**Central carbon metabolites in mouse quadriceps from wild-type and muscle-specific Rev-erb knockout mice at two times of day**

Rev-erbα and Rev-erbβ are heme-binding nuclear receptors that repress transcription. They form part of the circadian clock, for example by repressing Bmal1, and they also control metabolic genes. Quadriceps were taken from 8-month-old male chow-fed mice, either wild type or lacking Rev-erb specifically in skeletal muscle, at ZT10 and ZT22. ZT10 falls late in the light (resting) phase and ZT22 late in the dark (active, feeding) phase, and the extracts were analysed by targeted negative-mode LC-MS for glycolytic, pentose phosphate and TCA cycle intermediates.

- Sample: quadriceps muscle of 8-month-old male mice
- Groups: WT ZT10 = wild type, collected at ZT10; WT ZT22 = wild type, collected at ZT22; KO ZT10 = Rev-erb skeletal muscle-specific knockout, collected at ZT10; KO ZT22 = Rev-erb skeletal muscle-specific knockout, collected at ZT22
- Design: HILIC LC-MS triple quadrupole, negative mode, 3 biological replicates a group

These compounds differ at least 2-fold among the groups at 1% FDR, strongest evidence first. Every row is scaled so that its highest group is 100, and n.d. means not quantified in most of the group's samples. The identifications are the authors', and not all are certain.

| compound | WT ZT10 | WT ZT22 | KO ZT10 | KO ZT22 |
| --- | --- | --- | --- | --- |
| Glucose 6-phosphate or Fructose 6-phosphate | 4 | 65 | 6 | 100 |
| Erythrose 4-phosphate | 7 | 100 | 19 | 75 |
| Glycerol 3-phosphate | 9 | 100 | 30 | 15 |
| Phosphoenolpyruvic acid | 17 | 100 | 23 | 57 |
| Sedoheptulose 7-phosphate | 31 | 100 | 37 | 29 |
| Ribulose 5-phosphate | 34 | 88 | 100 | 43 |
| Pentose phosphate | 35 | 89 | 100 | 41 |

The metabolites that vary are phosphorylated sugars and glycolytic intermediates. Most of them peak in wild-type muscle at ZT22: erythrose 4-phosphate, glycerol 3-phosphate, phosphoenolpyruvate and sedoheptulose 7-phosphate. Ribulose 5-phosphate and the pooled pentose phosphates are highest in knockout muscle at ZT10, and hexose 6-phosphate is highest in knockout muscle at ZT22; sugar phosphates turn over quickly, so their levels are sensitive to how fast tissue is frozen.